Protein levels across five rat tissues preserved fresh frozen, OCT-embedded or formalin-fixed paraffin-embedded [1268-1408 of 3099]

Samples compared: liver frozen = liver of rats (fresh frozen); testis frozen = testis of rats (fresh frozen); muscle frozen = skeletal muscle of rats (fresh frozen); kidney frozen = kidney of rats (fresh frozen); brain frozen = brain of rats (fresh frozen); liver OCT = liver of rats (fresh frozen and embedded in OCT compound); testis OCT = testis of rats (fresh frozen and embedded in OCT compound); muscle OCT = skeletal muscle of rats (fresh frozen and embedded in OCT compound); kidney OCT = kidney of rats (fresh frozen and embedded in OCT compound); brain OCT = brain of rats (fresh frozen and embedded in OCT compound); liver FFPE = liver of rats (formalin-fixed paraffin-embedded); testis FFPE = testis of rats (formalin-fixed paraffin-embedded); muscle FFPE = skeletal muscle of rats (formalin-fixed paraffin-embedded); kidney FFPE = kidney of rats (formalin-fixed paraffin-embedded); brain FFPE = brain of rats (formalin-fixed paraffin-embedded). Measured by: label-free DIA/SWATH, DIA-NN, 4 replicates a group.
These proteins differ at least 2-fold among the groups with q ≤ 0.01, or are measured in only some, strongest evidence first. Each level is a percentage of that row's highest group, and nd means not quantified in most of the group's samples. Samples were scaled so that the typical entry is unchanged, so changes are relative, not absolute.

gene,liver frozen,testis frozen,muscle frozen,kidney frozen,brain frozen,liver OCT,testis OCT,muscle OCT,kidney OCT,brain OCT,liver FFPE,testis FFPE,muscle FFPE,kidney FFPE,brain FFPE
Rap1b,64,100,29,77,59,45,70,18,69,63,55,51,nd,49,55
Renbp,nd,20,nd,100,57,nd,25,nd,96,47,nd,17,nd,79,68
Aars2,23,73,20,20,27,19,56,nd,20,36,42,100,nd,42,86
Rps7,79,42,24,32,23,67,41,28,34,27,100,66,44,49,34
Txnrd2,77,23,100,89,55,89,26,59,81,48,68,24,59,63,37
S100a11,22,21,60,92,nd,13,13,60,100,nd,nd,nd,nd,52,nd
Atp5po,39,14,100,96,75,53,15,86,65,58,33,16,39,55,44
Nt5c3b,16,86,nd,23,45,nd,98,nd,20,51,14,100,nd,28,30
Ndrg3,56,26,nd,22,100,58,26,nd,18,93,nd,21,nd,16,72
Rpl5,96,50,42,35,21,77,45,30,34,22,100,68,47,48,32
Abcc2,100,nd,nd,11,34,71,nd,nd,13,nd,69,nd,nd,nd,nd
Psmb8,87,20,nd,16,16,84,23,nd,15,32,100,39,nd,21,35
Ugt2b37,19,nd,nd,nd,nd,100,nd,nd,nd,nd,10,nd,nd,nd,nd
Bag1,26,100,nd,16,nd,22,78,nd,14,nd,nd,67,nd,nd,nd
Enpp6,nd,nd,nd,37,100,nd,nd,nd,23,80,17,nd,nd,9,67
Tubg1,12,52,nd,36,70,nd,59,nd,29,61,42,100,nd,42,88
Ubxn4,43,60,nd,17,17,32,45,nd,18,16,60,100,nd,44,41
Rab10,29,20,23,28,98,28,24,63,29,100,28,21,56,22,64
Itpa,57,57,67,47,62,59,56,100,57,67,33,23,47,22,36
Arpc1b,71,29,nd,100,11,66,29,nd,92,31,55,30,nd,62,23
Mcpt1,nd,13,54,4,nd,nd,nd,38,nd,nd,6,nd,100,nd,nd
Rplp2,100,51,36,41,22,56,38,24,28,20,43,26,17,16,13
Vamp8,49,21,nd,94,nd,36,18,nd,100,nd,33,13,nd,71,21
Gsk3a,7,57,nd,13,83,32,51,nd,11,100,nd,71,nd,28,89
Sod2,41,19,90,82,100,52,22,58,65,68,25,18,26,46,52
Purb,19,15,13,30,76,22,21,22,31,100,26,22,28,22,57
Lmna,29,29,100,72,29,37,30,65,63,29,47,34,83,81,52
Aadac,100,nd,nd,8,nd,63,nd,nd,4,nd,28,nd,nd,nd,nd
Aga,46,23,45,72,11,16,18,nd,63,11,74,56,nd,100,35
Tmem33,49,nd,nd,46,55,85,16,nd,53,52,69,nd,nd,100,76
Kpnb1,47,94,30,28,62,41,100,38,29,63,39,84,39,25,53
Anp32e,8,28,100,19,12,10,26,nd,15,15,17,14,nd,14,24
Prdx6,100,86,46,85,73,84,81,44,84,71,59,51,35,52,47
Plbd2,16,37,nd,27,30,23,40,nd,28,27,51,100,nd,46,46
Homer3,18,6,nd,4,5,21,8,nd,6,8,nd,9,nd,9,100
Set,35,98,30,34,32,27,79,11,36,39,33,100,33,46,61
Wnk1,24,93,nd,21,61,24,100,nd,19,56,28,70,nd,38,40
Dpcd,nd,92,nd,11,15,nd,100,nd,nd,nd,nd,82,nd,nd,nd
Dync1i2,33,97,94,61,75,27,83,62,47,67,32,100,67,61,74
Ppp2r2a/Ppp2r2d,15,37,85,23,77,nd,31,60,15,80,28,47,100,26,97
Rnf123,nd,29,50,11,16,nd,29,74,8,21,nd,31,100,nd,16
Sult1e1,nd,nd,nd,nd,nd,100,nd,nd,nd,3,36,nd,nd,nd,nd
Col3a1,nd,18,25,nd,nd,nd,51,94,3,nd,nd,16,100,nd,nd
St13,47,100,38,54,45,38,98,35,51,29,26,75,26,32,39
Ei24,71,14,nd,29,24,100,28,nd,nd,29,61,nd,nd,nd,nd
H4c2,36,69,37,100,55,53,84,28,87,54,66,86,34,99,84
Txn,67,29,50,100,34,71,26,53,72,30,51,16,33,50,25
Myo5b/Myo5a,nd,nd,nd,8,77,nd,nd,nd,nd,100,nd,nd,nd,10,53
Psma5,66,91,36,35,40,49,77,48,36,45,75,100,76,45,55
Rab4a,41,32,nd,14,52,100,57,nd,18,52,10,nd,nd,nd,25
Lrrc14,40,nd,nd,71,15,100,nd,nd,58,18,39,nd,nd,nd,nd
Naga,39,28,nd,74,24,38,38,19,71,22,61,64,nd,100,45
A1i3/Mug1/Mug2,100,50,24,31,21,68,81,36,49,23,34,26,11,40,9
Uggt1,100,34,20,30,27,79,29,20,28,29,72,39,27,39,34
Dync1li2,17,69,20,16,68,19,53,100,16,71,11,41,nd,9,40
Dr1,nd,86,nd,12,9,9,100,nd,13,17,nd,72,nd,nd,nd
Rpl26,87,45,28,40,23,75,43,21,33,22,100,71,47,39,29
Sec31a,100,53,24,69,39,87,54,nd,64,42,69,39,13,38,26
Gmpr,nd,nd,100,12,62,16,11,68,10,39,26,nd,64,13,39
Pdcd10,23,62,nd,62,71,23,64,nd,52,65,40,100,nd,75,81
Pdap1,52,100,75,42,82,44,90,68,41,85,30,48,nd,19,45
Rps29,79,39,25,38,21,89,59,23,51,23,100,70,49,53,28
Myg1,23,71,nd,37,52,33,90,nd,40,43,39,100,nd,34,56
P20759,34,100,33,76,12,32,70,87,34,21,20,65,nd,60,nd
Uqcrc1,13,13,100,55,49,21,13,64,39,42,29,19,68,55,63
Bbox1,100,7,nd,nd,nd,70,9,nd,nd,nd,67,5,nd,nd,nd
Erap1,100,37,nd,31,29,67,33,nd,32,15,79,56,87,61,35
Slc23a1,9,nd,nd,40,nd,7,nd,nd,93,nd,14,nd,nd,100,nd
Abi1,14,12,nd,25,54,16,9,nd,20,100,17,16,nd,20,56
Dync1li1,15,45,40,39,90,16,46,39,45,100,nd,18,nd,20,46
Arf5,59,57,23,34,83,55,42,16,37,100,31,37,nd,36,65
Exoc2,9,36,nd,35,51,20,34,nd,39,68,36,82,nd,100,87
Rcn2,24,100,nd,16,60,nd,96,nd,10,53,nd,78,nd,nd,54
Sh3gl3,nd,99,nd,nd,28,nd,100,nd,nd,35,nd,72,nd,nd,25
Mapre2,7,7,14,6,100,9,nd,nd,7,95,nd,nd,nd,4,36
Acsf2,100,12,22,43,34,10,14,nd,30,28,11,13,nd,24,35
Czib,37,54,100,31,52,36,49,54,34,54,39,31,64,23,33
Calb2,nd,6,nd,nd,100,nd,5,nd,nd,26,nd,nd,nd,nd,58
Arhgap44,nd,7,nd,nd,79,nd,44,nd,nd,100,nd,nd,nd,nd,63
Dnajb6,30,78,nd,13,56,17,66,nd,21,100,28,55,nd,nd,55
Rnh1,53,50,75,44,41,61,53,100,51,36,50,36,77,36,39
Ehd1,33,43,55,100,26,27,42,36,80,25,23,39,31,52,30
Pfkl,26,32,nd,29,75,34,35,nd,36,94,43,51,nd,51,100
Eif4e,38,92,37,29,24,39,100,44,34,27,19,44,nd,17,18
Cops4,37,97,61,43,69,38,100,76,47,68,32,84,65,39,59
Ubxn1,30,100,76,31,27,28,93,82,30,23,30,91,nd,26,30
Kars1,46,94,37,34,33,42,100,29,32,29,48,88,34,28,37
Cyp2j3,16,nd,nd,nd,10,63,nd,nd,nd,nd,100,nd,nd,nd,29
Mybph,nd,nd,5,2,nd,nd,nd,100,nd,nd,nd,nd,33,nd,nd
Cyp2a1,100,20,nd,nd,nd,80,28,nd,nd,nd,54,27,nd,nd,nd
Ptgds,nd,15,nd,29,74,nd,nd,nd,19,88,nd,22,nd,nd,100
Mvd,100,33,nd,9,24,33,27,nd,nd,21,39,27,nd,nd,36
Srprb,100,82,65,42,25,98,65,58,42,17,44,25,nd,74,nd
Agrn,nd,6,100,22,17,8,8,nd,20,18,nd,13,nd,29,31
Tars2,25,21,nd,45,62,34,26,nd,44,53,82,54,nd,100,97
Coq7,26,23,100,27,20,25,24,48,33,23,26,23,42,30,20
Abcf3,18,75,nd,29,34,36,77,nd,40,29,35,100,nd,nd,48
Vcp,71,100,54,48,47,66,91,52,43,47,72,89,58,41,44
Sfxn5,nd,nd,nd,17,96,20,nd,nd,22,100,22,nd,nd,nd,81
Pa2g4,43,92,23,30,20,33,85,21,27,22,52,100,33,29,26
Rpl7a,88,42,25,34,21,73,44,24,34,24,100,60,48,36,28
Dnai1,83,11,nd,nd,nd,100,16,nd,nd,nd,82,17,nd,nd,nd
Hmgcs1,100,22,11,11,36,62,16,nd,nd,39,69,19,nd,nd,43
Mgll,17,25,25,84,26,21,27,26,100,45,17,24,nd,54,22
Cops2,34,95,64,41,84,40,100,80,49,77,27,70,34,34,54
Rps14,80,37,29,31,20,51,31,25,28,22,100,38,39,31,22
Erlin2,50,100,39,60,32,41,98,52,67,29,23,53,36,38,30
Xpo1,25,100,42,30,44,29,93,21,31,52,24,88,nd,38,54
Gstp1,9,44,26,58,66,9,45,30,94,54,9,29,21,100,55
Psmb4,63,72,25,35,36,51,62,42,35,44,78,100,55,53,68
Q63010,35,nd,nd,100,9,36,nd,nd,36,nd,23,7,nd,41,nd
Phkg1,nd,nd,29,7,3,13,8,100,9,5,nd,7,51,nd,nd
Rps16,70,35,20,35,23,68,40,27,30,26,100,56,43,37,26
Cyb5b,100,24,nd,58,39,53,40,nd,63,39,78,68,nd,76,44
Cd1d,40,nd,51,24,nd,44,nd,100,16,nd,54,nd,83,25,nd
Sv2b,nd,nd,nd,nd,42,nd,10,nd,nd,100,nd,6,nd,nd,53
Slc22a1,26,nd,nd,95,nd,30,nd,nd,100,nd,10,nd,nd,23,nd
Pip4k2c,nd,32,nd,54,36,15,38,nd,49,100,48,38,nd,47,39
Eif2s1,55,85,35,40,31,53,88,37,39,33,64,100,52,44,39
Cavin2,15,15,100,38,14,14,18,65,27,11,11,nd,63,nd,nd
Hdgf,50,100,40,35,25,38,73,22,40,29,53,83,47,44,56
Mapk8ip3,33,23,nd,42,100,36,21,nd,33,85,41,35,nd,34,89
Rheb,30,33,nd,32,78,28,31,nd,38,100,26,24,nd,26,62
Zc3h18,10,25,nd,nd,nd,6,20,nd,7,nd,44,14,39,100,61
Tmem176a,57,21,100,45,35,52,15,nd,40,48,38,nd,nd,33,25
Cpa3,nd,9,53,nd,nd,nd,nd,73,nd,nd,nd,nd,100,nd,nd
Rpl24,84,39,28,43,21,57,35,23,29,21,100,45,36,30,23
Tiprl,31,75,68,33,60,36,70,nd,39,58,20,67,100,nd,77
Txnrd1,61,34,45,100,46,83,31,38,96,44,76,31,37,69,43
Rps15,100,44,53,30,21,65,38,46,34,19,79,63,80,42,29
Tes,nd,100,nd,22,17,nd,86,nd,25,22,nd,48,nd,25,nd
Csnk2b,26,88,40,34,87,36,86,32,38,86,34,100,36,38,100
Trappc1,nd,56,nd,43,69,13,64,nd,33,75,28,100,nd,nd,75
RT1-Aw2,100,37,18,43,14,74,47,nd,40,8,41,37,nd,49,33
Rps8,75,36,25,31,18,57,33,18,27,19,100,39,34,28,20
Klhl41,nd,nd,100,nd,15,nd,nd,88,nd,nd,nd,nd,99,nd,nd
Cuta,37,54,84,44,62,40,52,100,48,57,21,43,nd,35,50
Cavin3,nd,41,90,11,12,nd,38,100,11,16,nd,32,nd,nd,35
Ndufa11,25,17,100,56,72,29,19,74,58,65,nd,nd,nd,20,14
H3-3b,26,47,26,87,51,34,49,25,45,44,55,67,34,100,71
Ralgapb,nd,51,nd,45,72,9,53,nd,54,68,15,100,nd,53,90